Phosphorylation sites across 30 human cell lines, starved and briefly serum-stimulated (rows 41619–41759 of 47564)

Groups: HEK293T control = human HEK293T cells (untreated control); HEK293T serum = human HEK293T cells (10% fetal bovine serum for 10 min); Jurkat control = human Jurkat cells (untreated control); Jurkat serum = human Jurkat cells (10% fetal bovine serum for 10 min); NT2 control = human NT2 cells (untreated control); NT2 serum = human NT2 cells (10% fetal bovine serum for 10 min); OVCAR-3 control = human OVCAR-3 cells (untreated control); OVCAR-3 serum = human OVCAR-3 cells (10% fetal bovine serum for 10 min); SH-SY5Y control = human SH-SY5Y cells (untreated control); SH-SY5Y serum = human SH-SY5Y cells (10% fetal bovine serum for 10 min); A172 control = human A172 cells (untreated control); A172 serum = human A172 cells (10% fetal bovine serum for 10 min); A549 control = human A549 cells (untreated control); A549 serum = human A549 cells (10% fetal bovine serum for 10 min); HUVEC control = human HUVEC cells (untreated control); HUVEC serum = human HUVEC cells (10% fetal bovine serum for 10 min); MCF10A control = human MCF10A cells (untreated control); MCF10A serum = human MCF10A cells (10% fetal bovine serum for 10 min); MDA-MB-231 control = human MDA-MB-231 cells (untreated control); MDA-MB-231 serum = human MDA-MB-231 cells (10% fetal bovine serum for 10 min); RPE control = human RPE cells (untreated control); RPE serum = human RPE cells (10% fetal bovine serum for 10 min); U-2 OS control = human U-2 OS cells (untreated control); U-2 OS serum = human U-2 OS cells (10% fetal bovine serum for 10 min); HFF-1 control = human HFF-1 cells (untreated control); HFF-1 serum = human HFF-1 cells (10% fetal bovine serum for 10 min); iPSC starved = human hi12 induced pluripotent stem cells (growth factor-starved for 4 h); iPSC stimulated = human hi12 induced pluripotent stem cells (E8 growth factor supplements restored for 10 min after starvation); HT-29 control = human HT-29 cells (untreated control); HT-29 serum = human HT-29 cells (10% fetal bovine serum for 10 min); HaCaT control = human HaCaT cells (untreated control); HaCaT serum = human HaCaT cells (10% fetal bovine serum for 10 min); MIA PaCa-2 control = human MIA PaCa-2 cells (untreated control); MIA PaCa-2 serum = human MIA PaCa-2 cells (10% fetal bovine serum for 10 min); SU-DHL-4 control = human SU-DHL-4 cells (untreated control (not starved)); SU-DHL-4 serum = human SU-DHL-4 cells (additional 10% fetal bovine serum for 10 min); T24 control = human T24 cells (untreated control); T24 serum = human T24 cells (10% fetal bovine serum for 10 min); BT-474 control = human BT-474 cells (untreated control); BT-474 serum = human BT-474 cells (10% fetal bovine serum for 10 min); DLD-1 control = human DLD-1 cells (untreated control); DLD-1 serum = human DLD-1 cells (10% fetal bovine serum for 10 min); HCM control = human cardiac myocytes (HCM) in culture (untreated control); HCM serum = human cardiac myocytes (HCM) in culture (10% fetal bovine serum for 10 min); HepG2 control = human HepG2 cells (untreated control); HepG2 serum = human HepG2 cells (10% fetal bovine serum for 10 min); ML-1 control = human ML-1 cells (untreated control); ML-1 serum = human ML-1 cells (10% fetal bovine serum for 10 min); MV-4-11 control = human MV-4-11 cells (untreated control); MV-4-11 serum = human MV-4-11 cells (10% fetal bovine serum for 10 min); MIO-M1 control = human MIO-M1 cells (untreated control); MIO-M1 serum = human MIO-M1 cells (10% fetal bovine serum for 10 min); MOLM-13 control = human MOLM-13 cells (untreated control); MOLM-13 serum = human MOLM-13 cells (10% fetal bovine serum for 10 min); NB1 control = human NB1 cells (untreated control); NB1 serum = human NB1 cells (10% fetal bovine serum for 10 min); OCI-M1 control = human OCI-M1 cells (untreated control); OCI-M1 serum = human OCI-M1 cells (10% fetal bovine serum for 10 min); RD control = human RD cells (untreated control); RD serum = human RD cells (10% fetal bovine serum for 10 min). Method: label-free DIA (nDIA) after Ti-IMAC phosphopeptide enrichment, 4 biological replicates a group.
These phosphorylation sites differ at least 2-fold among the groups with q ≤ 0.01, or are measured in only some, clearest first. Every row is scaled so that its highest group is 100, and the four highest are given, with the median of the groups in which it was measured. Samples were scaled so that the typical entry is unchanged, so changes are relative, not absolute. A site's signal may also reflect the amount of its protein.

- AMER1 Y436 – APC membrane recruitment protein 1 [Q5JTC6]	iPSC stimulated (100), MV-4-11 serum (64), MV-4-11 control (30), iPSC starved (6)
- SPRY3 S277 – Protein sprouty homolog 3 [O43610]	T24 serum (100), OVCAR-3 serum (63), OVCAR-3 control (11), T24 control (7)
- ZBTB7C S529 – Zinc finger and BTB domain-containing protein 7C [A1YPR0]	BT-474 control (100), BT-474 serum (47), HT-29 control (13), HT-29 serum (8)
- HPRT1 S148 – Hypoxanthine-guanine phosphoribosyltransferase [P00492]	HCM control (100), T24 control (70), ML-1 control (62), NB1 serum (48), median of 20 (28)
- NFYC T343 – Nuclear transcription factor Y subunit gamma [Q13952]	Jurkat control (100), NB1 control (76), Jurkat serum (73), SH-SY5Y control (47), median of 8 (44)
- KIAA1549L S1543 – UPF0606 protein KIAA1549L [Q6ZVL6]	T24 control (100), T24 serum (54), RPE control (32), RPE serum (5)
- NACA S766 – Nascent polypeptide-associated complex subunit alpha, muscle-specific form [E9PAV3]	RD serum (100), RD control (94), NB1 serum (10), NB1 control (9)
- PRUNE2 S2698 – Protein prune homolog 2 [Q8WUY3]	HCM serum (100), HCM control (9)
- KAT14 S4 – Cysteine-rich protein 2-binding protein [Q9H8E8]	NT2 serum (100), NT2 control (81), MIO-M1 control (57), iPSC stimulated (54), median of 10 (41)
- RPS27A T22 – Ubiquitin-ribosomal protein eS31 fusion protein [P62979]	MCF10A control (100), MV-4-11 control (58), MCF10A serum (17), MV-4-11 serum (5)
- POLR1G S163 – DNA-directed RNA polymerase I subunit RPA34 [O15446]	HCM serum (100), T24 serum (34), MCF10A serum (26), RPE serum (23), median of 10 (11)
- SRR S334 – Serine racemase [Q9GZT4]	HFF-1 serum (100), T24 serum (21), T24 control (17), HFF-1 control (4)
- PKP3 S128 – Plakophilin-3 [Q9Y446]	MCF10A control (100), MCF10A serum (5)
- SLC19A3 S482 – Thiamine transporter 2 [Q9BZV2]	iPSC stimulated (100), NT2 serum (88), iPSC starved (72), NT2 control (11)
- PCDHB16 S775 – Protocadherin beta-16 [Q9NRJ7]	NB1 control (100), NB1 serum (54), RD control (22), RD serum (17)
- AFF4 S178 – AF4/FMR2 family member 4 [Q9UHB7]	OVCAR-3 serum (100), OVCAR-3 control (4)
- SP6 S205 – Transcription factor Sp6 [Q3SY56]	HT-29 serum (100), HaCaT serum (71), HT-29 control (40), HaCaT control (21)
- EPB41L2 S987 – Band 4.1-like protein 2 [O43491]	T24 control (100), T24 serum (58), HCM serum (36), HCM control (4)
- OCC1 Y38 – Overexpressed in colon carcinoma 1 protein [Q8TAD7]	HFF-1 serum (100), HFF-1 control (7)
- SRCAP S1882 – Helicase SRCAP [Q6ZRS2]	OCI-M1 serum (100), MIA PaCa-2 control (91), MIA PaCa-2 serum (75), OCI-M1 control (71), median of 16 (45)
- MFAP3 Y284 – Microfibril-associated glycoprotein 3 [P55082]	HT-29 control (100), HT-29 serum (49), MOLM-13 control (21), MOLM-13 serum (11), median of 6 (11)
- KAT14 T289 – Cysteine-rich protein 2-binding protein [Q9H8E8]	NT2 serum (100), NT2 control (76), SH-SY5Y control (55), SH-SY5Y serum (34), median of 6 (34)
- FAM171B S676 – Protein FAM171B [Q6P995]	HFF-1 serum (100), HCM control (79), HFF-1 control (68), HCM serum (32), median of 6 (32)
- FLG S509 and/or S1158 and/or S1806 – Filaggrin [P20930]	OVCAR-3 control (100), OVCAR-3 serum (66), HaCaT control (23), HaCaT serum (17)
- FAM13A S727 – Protein FAM13A [O94988]	HEK293T control (100), HEK293T serum (64), OVCAR-3 control (48), HT-29 control (44), median of 12 (34)
- RAB3GAP2 T154 – Rab3 GTPase-activating protein non-catalytic subunit [Q9H2M9]	SU-DHL-4 control (100), iPSC stimulated (68), iPSC starved (7), SU-DHL-4 serum (4)
- ARHGAP32 S821 – Rho GTPase-activating protein 32 [A7KAX9]	DLD-1 serum (100), MCF10A serum (38), BT-474 serum (38), DLD-1 control (36), median of 10 (22)
- SLC20A1 S463 – Sodium-dependent phosphate transporter 1 [Q8WUM9]	MCF10A serum (100), U-2 OS serum (51), iPSC stimulated (46), U-2 OS control (24), median of 8 (16)
- DLC1 S190 – Rho GTPase-activating protein 7 [Q96QB1]	HCM control (100), HCM serum (14), HFF-1 control (10), HFF-1 serum (9)
- CNKSR2 S542 – Connector enhancer of kinase suppressor of ras 2 [Q8WXI2]	A549 control (100), A549 serum (75), MIO-M1 serum (35), NB1 serum (24), median of 8 (20)
- NKRF Y682 – NF-kappa-B-repressing factor [O15226]	SU-DHL-4 serum (100), SU-DHL-4 control (86), MV-4-11 serum (52), MV-4-11 control (48), median of 6 (48)
- PHRF1 Y325 – PHD and RING finger domain-containing protein 1 [Q9P1Y6]	MDA-MB-231 control (100), MIA PaCa-2 serum (69), MDA-MB-231 serum (64), Jurkat serum (45), median of 40 (21)
- TRIM33 S789 – E3 ubiquitin-protein ligase TRIM33 [Q9UPN9]	MV-4-11 serum (100), MV-4-11 control (71), OVCAR-3 serum (20), SH-SY5Y serum (19), median of 10 (18)
- DIRAS1 S110 – GTP-binding protein Di-Ras1 [O95057]	SH-SY5Y control (100), SH-SY5Y serum (85), NB1 control (25), NB1 serum (19), median of 8 (18)
- TXNIP S113 – Thioredoxin-interacting protein [Q9H3M7]	OCI-M1 control (100), MOLM-13 serum (55), MOLM-13 control (9), OCI-M1 serum (4)
- GOLIM4 S583 – Golgi integral membrane protein 4 [O00461]	T24 serum (100), HaCaT serum (46), HaCaT control (42), MIA PaCa-2 control (14), median of 6 (14)
- SRSF10 S129 – Serine/arginine-rich splicing factor 10 [O75494]	U-2 OS serum (100), T24 serum (32), U-2 OS control (15), T24 control (5)
- CTNND1 S168 – Catenin delta-1 [O60716]	RD control (100), NB1 serum (27), RD serum (8), NB1 control (6)
- PRUNE2 S737 – Protein prune homolog 2 [Q8WUY3]	ML-1 serum (100), HCM serum (77), HCM control (38), MIO-M1 serum (33), median of 6 (33)
- CREB3L1 S98 – Cyclic AMP-responsive element-binding protein 3-like protein 1 [Q96BA8]	RPE serum (100), RPE control (5)
- DGKA Y623 – Diacylglycerol kinase alpha [P23743]	SU-DHL-4 control (100), SU-DHL-4 serum (72), MCF10A serum (20), MCF10A control (7)
- BPTF T1393 – Nucleosome-remodeling factor subunit BPTF [Q12830]	SU-DHL-4 control (100), SU-DHL-4 serum (86), HT-29 control (40), HT-29 serum (39), median of 8 (22)
- ENO1 S157 – Alpha-enolase [P06733]	OVCAR-3 serum (100), U-2 OS control (100), OVCAR-3 control (89), NT2 control (83), median of 10 (52)
- CASP8AP2 S1384 – CASP8-associated protein 2 [Q9UKL3]	U-2 OS serum (100), U-2 OS control (70), HaCaT control (43), OVCAR-3 serum (18), median of 6 (18)
- MED13 S751 – Mediator of RNA polymerase II transcription subunit 13 [Q9UHV7]	OVCAR-3 serum (100), MV-4-11 control (40), HaCaT serum (31), OVCAR-3 control (27), median of 8 (19)
- TTLL4 S1198 – Tubulin monoglutamylase TTLL4 [Q14679]	iPSC stimulated (100), iPSC starved (76), MIA PaCa-2 control (59), MIA PaCa-2 serum (50), median of 8 (30)
- PAK6 S362 – Serine/threonine-protein kinase PAK 6 [Q9NQU5]	BT-474 serum (100), HaCaT control (59), BT-474 control (50), MCF10A control (39), median of 6 (39)
- POU5F1 S12 – POU domain, class 5, transcription factor 1 [Q01860]	iPSC stimulated (100), iPSC starved (82), NT2 serum (28), NT2 control (15)
- KCTD3 S806 – BTB/POZ domain-containing protein KCTD3 [Q9Y597]	OVCAR-3 control (100), T24 serum (95), SH-SY5Y control (86), T24 control (38), median of 6 (38)
- HJURP S182 – Holliday junction recognition protein [Q8NCD3]	Jurkat serum (100), U-2 OS control (53), U-2 OS serum (38), Jurkat control (5)
- DOK1 Y362 – Docking protein 1 [Q99704]	U-2 OS serum (100), U-2 OS control (44), MOLM-13 control (8), MOLM-13 serum (5)
- PRDM4 S603 – PR domain zinc finger protein 4 [Q9UKN5]	Jurkat control (100), Jurkat serum (57), OCI-M1 serum (13), OCI-M1 control (9)
- GPRIN3 S332 – G protein-regulated inducer of neurite outgrowth 3 [Q6ZVF9]	A549 serum (100), A549 control (96), NB1 control (27), NB1 serum (15), median of 6 (15)
- SAMD9L S1181 – Sterile alpha motif domain-containing protein 9-like [Q8IVG5]	OCI-M1 control (100), OCI-M1 serum (94), MIO-M1 control (13), MIO-M1 serum (13)
- KRT5 T19 – Keratin, type II cytoskeletal 5 [P13647]	HaCaT control (100), HaCaT serum (5)
- WNK1 T2382 – Serine/threonine-protein kinase WNK1 [Q9H4A3]	RD control (100), RD serum (85), NT2 serum (57), NT2 control (7)
- NCKAP5 S459 – Nck-associated protein 5 [O14513]	T24 serum (100), OVCAR-3 control (16), OVCAR-3 serum (15), T24 control (4)
- CDCA8 T199 and/or T204 – Borealin [Q53HL2]	HaCaT serum (100), HaCaT control (61), OVCAR-3 serum (43), OVCAR-3 control (39), median of 10 (30)
- FNBP1L Y291 – Formin-binding protein 1-like [Q5T0N5]	iPSC stimulated (100), NB1 control (48), OCI-M1 control (36), DLD-1 control (23), median of 12 (19)
- ZNF655 S137 – Zinc finger protein 655 [Q8N720]	iPSC stimulated (100), RD serum (86), RD control (73), T24 serum (70), median of 10 (51)
- INF2 S1126 – Inverted formin-2 [Q27J81]	BT-474 control (100), BT-474 serum (85), HT-29 serum (62), DLD-1 serum (54), median of 10 (38)
- AKAP6 S1067 – A-kinase anchor protein 6 [Q13023]	RD serum (100), RD control (99), OVCAR-3 control (35), OVCAR-3 serum (8)
- ORAI3 S20 – Protein orai-3 [Q9BRQ5]	MV-4-11 control (100), MV-4-11 serum (89), MOLM-13 serum (67), MOLM-13 control (67), median of 6 (67)
- WDR24 T464 – GATOR2 complex protein WDR24 [Q96S15]	T24 serum (100), ML-1 serum (91), ML-1 control (27), SU-DHL-4 serum (21), median of 10 (10)
- CCAR1 T216 – Cell division cycle and apoptosis regulator protein 1 [Q8IX12]	MIA PaCa-2 control (100), HUVEC control (45), MIA PaCa-2 serum (44), HT-29 serum (34), median of 8 (28)
- MTDH T148 – Protein LYRIC [Q86UE4]	OCI-M1 serum (100), Jurkat serum (28), Jurkat control (25), OCI-M1 control (7)
- PEAR1 S933 – Platelet endothelial aggregation receptor 1 [Q5VY43]	HUVEC serum (100), HUVEC control (59), HCM control (28), HCM serum (27), median of 6 (27)
- DLC1 S650 – Rho GTPase-activating protein 7 [Q96QB1]	HUVEC serum (100), RPE serum (35), HUVEC control (34), RPE control (9)
- RIF1 T1223 – Telomere-associated protein RIF1 [Q5UIP0]	RD control (100), RD serum (8)
- BICD1 S569 – Protein bicaudal D homolog 1 [Q96G01]	U-2 OS serum (100), U-2 OS control (31), MIO-M1 serum (18), SU-DHL-4 control (15), median of 6 (15)
- ANXA2 Y235 – Annexin A2 [P07355]	MCF10A serum (100), MCF10A control (12), NT2 control (8), NT2 serum (4)
- ACACA T2153 – Acetyl-CoA carboxylase 1 [Q13085]	HT-29 serum (100), BT-474 control (93), BT-474 serum (77), HT-29 control (73), median of 8 (32)
- CHD8 T537 – Chromodomain-helicase-DNA-binding protein 8 [Q9HCK8]	BT-474 control (100), BT-474 serum (72), OCI-M1 control (69), OCI-M1 serum (58), median of 6 (58)
- GAB3 Y533 – GRB2-associated-binding protein 3 [Q8WWW8]	MV-4-11 control (100), MOLM-13 control (94), HCM control (53), MV-4-11 serum (40), median of 10 (21)
- SHKBP1 T693 – SH3KBP1-binding protein 1 [Q8TBC3]	HepG2 control (100), HepG2 serum (53), HCM control (53), HCM serum (11)
- ARHGAP30 S678 – Rho GTPase-activating protein 30 [Q7Z6I6]	Jurkat serum (100), Jurkat control (92), SU-DHL-4 serum (35), MV-4-11 serum (30), median of 8 (29)
- RGPD2 S1268 – RANBP2-like and GRIP domain-containing protein 2 [P0DJD1]	Jurkat control (100), SU-DHL-4 serum (86), Jurkat serum (67), NT2 serum (43), median of 6 (43)
- GCFC2 S430 – Intron Large complex component GCFC2 [P16383]	MOLM-13 control (100), RD serum (31), SH-SY5Y serum (12), RD control (12), median of 6 (12)
- ERICH5 S274 – Glutamate-rich protein 5 [Q6P6B1]	T24 serum (100), T24 control (19), A549 serum (19), A549 control (3)
- CRACR2B S174 – EF-hand calcium-binding domain-containing protein 4A [Q8N4Y2]	BT-474 control (100), HepG2 serum (60), HepG2 control (43), DLD-1 control (39), median of 6 (39)
- LAMTOR1 S127 – Ragulator complex protein LAMTOR1 [Q6IAA8]	MIO-M1 control (100), RD control (88), RD serum (83), NT2 control (74), median of 6 (74)
- MTMR7 S652 – Phosphatidylinositol-3-phosphate phosphatase MTMR7 [Q9Y216]	SH-SY5Y serum (100), SH-SY5Y control (6)
- ABHD17C Y208 – Alpha/beta hydrolase domain-containing protein 17C [Q6PCB6]	MCF10A control (100), HaCaT control (96), MCF10A serum (83), DLD-1 control (47), median of 12 (39)
- CAVIN2 S398 – Caveolae-associated protein 2 [O95810]	A172 serum (100), A172 control (83), HUVEC control (59), HUVEC serum (36), median of 6 (36)
- MTA2 T406 – Metastasis-associated protein MTA2 [O94776]	MV-4-11 serum (100), Jurkat control (84), OCI-M1 serum (74), MOLM-13 serum (60), median of 12 (37)
- SCAF8 S73 – SR-related and CTD-associated factor 8 [Q9UPN6]	SU-DHL-4 serum (100), SU-DHL-4 control (6)
- BAIAP2L2 S429 – BAR/IMD domain-containing adapter protein 2-like 2 [Q6UXY1]	ML-1 control (100), HepG2 control (58), HepG2 serum (48), ML-1 serum (26), median of 6 (26)
- NELFE Y372 – Negative elongation factor E [P18615]	Jurkat control (100), Jurkat serum (6)
- GNPNAT1 S27 – Glucosamine 6-phosphate N-acetyltransferase [Q96EK6]	iPSC stimulated (100), OVCAR-3 serum (92), iPSC starved (91), DLD-1 control (50), median of 8 (43)
- PHYHIPL S12 – Phytanoyl-CoA hydroxylase-interacting protein-like [Q96FC7]	HepG2 serum (100), NB1 serum (92), NB1 control (89), HepG2 control (59), median of 6 (59)
- GAB2 S611 – GRB2-associated-binding protein 2 [Q9UQC2]	SH-SY5Y control (100), SH-SY5Y serum (6)
- TBC1D2B Y218 – TBC1 domain family member 2B [Q9UPU7]	HFF-1 control (100), T24 serum (14), HFF-1 serum (7), T24 control (6), median of 6 (6)
- DAGLB Y591 – Diacylglycerol lipase-beta [Q8NCG7]	ML-1 serum (100), HepG2 control (35), HepG2 serum (34), ML-1 control (32), median of 8 (17)
- ITGB3 T767 – Integrin beta-3 [P05106]	HUVEC serum (100), ML-1 control (27), HUVEC control (25), ML-1 serum (23), median of 6 (23)
- GPSM2 S541 – G-protein-signaling modulator 2 [P81274]	Jurkat serum (100), Jurkat control (8)
- SGTB S77 – Small glutamine-rich tetratricopeptide repeat-containing protein beta [Q96EQ0]	RD serum (100), RD control (5)
- TRIM47 Y458 – E3 ubiquitin-protein ligase TRIM47 [Q96LD4]	OVCAR-3 control (100), RD control (80), A549 serum (46), RD serum (22), median of 6 (22)
- CHAF1A S535 – Chromatin assembly factor 1 subunit A [Q13111]	iPSC stimulated (100), iPSC starved (50), HEK293T serum (15), HEK293T control (5)
- MANBAL S59 – Protein MANBAL [Q9NQG1]	OVCAR-3 serum (100), OVCAR-3 control (79), MIO-M1 control (54), iPSC stimulated (34), median of 10 (25)
- TENM3 S202 – Teneurin-3 [Q9P273]	OVCAR-3 control (100), U-2 OS serum (94), A172 control (92), OVCAR-3 serum (84), median of 10 (74)
- CLDN4 S202 – Claudin-4 [O14493]	OVCAR-3 control (100), HT-29 serum (30), OVCAR-3 serum (27), HT-29 control (15), median of 6 (15)
- NKAP T57 – NF-kappa-B-activating protein [Q8N5F7]	Jurkat serum (100), SH-SY5Y control (30), SH-SY5Y serum (14), MDA-MB-231 control (12), median of 8 (11)
- MKI67 S2941 – Proliferation marker protein Ki-67 [P46013]	MOLM-13 serum (100), MOLM-13 control (61), U-2 OS control (24), OCI-M1 control (24), median of 8 (22)
- DUSP22 T64 – Dual specificity protein phosphatase 22 [Q9NRW4]	HaCaT serum (100), A549 serum (93), HaCaT control (91), A549 control (7)
- FLNB Y1308 – Filamin-B [O75369]	NB1 serum (100), NB1 control (5)
- IL1RL1 S56 – Interleukin-1 receptor-like 1 [Q01638]	Jurkat control (100), Jurkat serum (5)
- PTPRA Y271 – Receptor-type tyrosine-protein phosphatase alpha [P18433]	BT-474 control (100), BT-474 serum (47), MOLM-13 serum (10), MOLM-13 control (5)
- SGK3 S172 – Serine/threonine-protein kinase Sgk3 [Q96BR1]	MIO-M1 serum (100), HFF-1 serum (26), MIO-M1 control (12), HFF-1 control (9)
- BRPF3 S962 – Bromodomain and PHD finger-containing protein 3 [Q9ULD4]	U-2 OS control (100), U-2 OS serum (98), iPSC stimulated (97), MOLM-13 serum (38), median of 6 (38)
- RAB11FIP5 S544 – Rab11 family-interacting protein 5 [Q9BXF6]	MDA-MB-231 serum (100), MDA-MB-231 control (8)
- IRS1 S892 – Insulin receptor substrate 1 [P35568]	U-2 OS control (100), U-2 OS serum (97), MIA PaCa-2 control (96), MDA-MB-231 control (72), median of 14 (44)
- EIF4G2 S16 – Eukaryotic translation initiation factor 4 gamma 2 [P78344]	Jurkat serum (100), Jurkat control (7)
- NCOR1 T1145 – Nuclear receptor corepressor 1 [O75376]	RPE serum (100), RPE control (76), HCM control (12), HCM serum (6)
- CLASP2 S507 – CLIP-associating protein 2 [O75122]	SH-SY5Y control (100), SH-SY5Y serum (90), HEK293T control (86), RD control (68), median of 20 (33)
- BAG3 Y247 – BAG family molecular chaperone regulator 3 [O95817]	MV-4-11 control (100), MV-4-11 serum (62), MCF10A serum (24), MCF10A control (17), median of 6 (17)
- UBAP2L S412 – Ubiquitin-associated protein 2-like [Q14157]	NB1 control (100), SH-SY5Y control (73), NB1 serum (61), OVCAR-3 control (54), median of 10 (45)
- RTN4 S909 – Reticulon-4 [Q9NQC3]	RD serum (100), RD control (94), NB1 serum (42), SH-SY5Y control (42), median of 10 (33)
- VAV1 Y209 – Proto-oncogene vav [P15498]	SU-DHL-4 control (100), SU-DHL-4 serum (88), Jurkat serum (34), Jurkat control (20), median of 6 (20)
- LRBA T2194 – Lipopolysaccharide-responsive and beige-like anchor protein [P50851]	SU-DHL-4 serum (100), SU-DHL-4 control (80), BT-474 control (19), Jurkat control (16), median of 6 (16)
- DENND2B S322 – DENN domain-containing protein 2B [P78524]	HCM serum (100), HCM control (23), RD control (22), HFF-1 serum (20), median of 6 (20)
- NUFIP2 Y197 – FMR1-interacting protein NUFIP2 [Q7Z417]	RD control (100), RD serum (43), BT-474 control (9), BT-474 serum (4)
- DNMBP S440 – Dynamin-binding protein [Q6XZF7]	HUVEC serum (100), HUVEC control (9), MCF10A serum (6), MCF10A control (3)
- MORC2 T836 – ATPase MORC2 [Q9Y6X9]	OCI-M1 control (100), HaCaT control (40), BT-474 serum (28), HaCaT serum (27), median of 12 (18)
- SSX2IP S452 – Afadin- and alpha-actinin-binding protein [Q9Y2D8]	OCI-M1 control (100), OCI-M1 serum (81), OVCAR-3 control (18), OVCAR-3 serum (7)
- RRP8 S176 – Ribosomal RNA-processing protein 8 [O43159]	SU-DHL-4 control (100), T24 control (84), A549 control (83), SU-DHL-4 serum (79), median of 60 (36)
- FCHO2 S682 – F-BAR domain only protein 2 [Q0JRZ9]	OVCAR-3 control (100), OVCAR-3 serum (73), HT-29 serum (39), HT-29 control (14), median of 6 (14)
- SEC22B S19 – Vesicle-trafficking protein SEC22b [O75396]	HCM control (100), HCM serum (64), OCI-M1 control (36), HUVEC control (29), median of 10 (21)
- ALDOA T344 – Fructose-bisphosphate aldolase A [P04075]	MV-4-11 serum (100), MOLM-13 control (53), MOLM-13 serum (34), ML-1 control (28), median of 6 (28)
- TDRD3 S358 – Tudor domain-containing protein 3 [Q9H7E2]	MCF10A control (100), MCF10A serum (6)
- RRM2 S3 – Ribonucleoside-diphosphate reductase subunit M2 [P31350]	NB1 control (100), A172 control (96), HEK293T control (84), NT2 serum (77), median of 10 (68)
- OFD1 S195 – Centriole and centriolar satellite protein OFD1 [O75665]	SU-DHL-4 control (100), SU-DHL-4 serum (69), OCI-M1 control (16), MOLM-13 serum (16), median of 6 (16)
- LDHA S161 – L-lactate dehydrogenase A chain [P00338]	Jurkat serum (100), MV-4-11 serum (73), Jurkat control (53), MV-4-11 control (38), median of 6 (38)
- RNF169 S292 – E3 ubiquitin-protein ligase RNF169 [Q8NCN4]	SU-DHL-4 control (100), SU-DHL-4 serum (61), HaCaT control (20), HaCaT serum (4)
- DDRGK1 S290 – DDRGK domain-containing protein 1 [Q96HY6]	ML-1 serum (100), MIO-M1 serum (46), ML-1 control (33), T24 control (16), median of 6 (16)
- PFAS S83 – Phosphoribosylformylglycinamidine synthase [O15067]	OCI-M1 serum (100), OCI-M1 control (39), SH-SY5Y control (18), SH-SY5Y serum (4)
- ZNF414 T52 – Zinc finger protein 414 [Q96IQ9]	MV-4-11 serum (100), OCI-M1 control (95), OCI-M1 serum (86), MOLM-13 control (84), median of 12 (58)
- PPP1R3D S77 – Protein phosphatase 1 regulatory subunit 3D [O95685]	HEK293T control (100), NT2 control (84), HEK293T serum (50), NT2 serum (4)
- HMGB2 T125 – High mobility group protein B2 [P26583]	MV-4-11 serum (100), SU-DHL-4 control (70), MV-4-11 control (62), Jurkat control (43), median of 12 (27)
- POPDC1 S315 – Popeye domain-containing protein 1 [Q8NE79]	MIO-M1 serum (100), MIO-M1 control (5)
- EVPL S1799 – Envoplakin [Q92817]	HaCaT serum (100), HaCaT control (71), DLD-1 serum (63), MCF10A serum (43), median of 6 (43)
- ATG4C S160 – Cysteine protease ATG4C [Q96DT6]	HCM control (100), HCM serum (100), NT2 serum (25), NT2 control (8)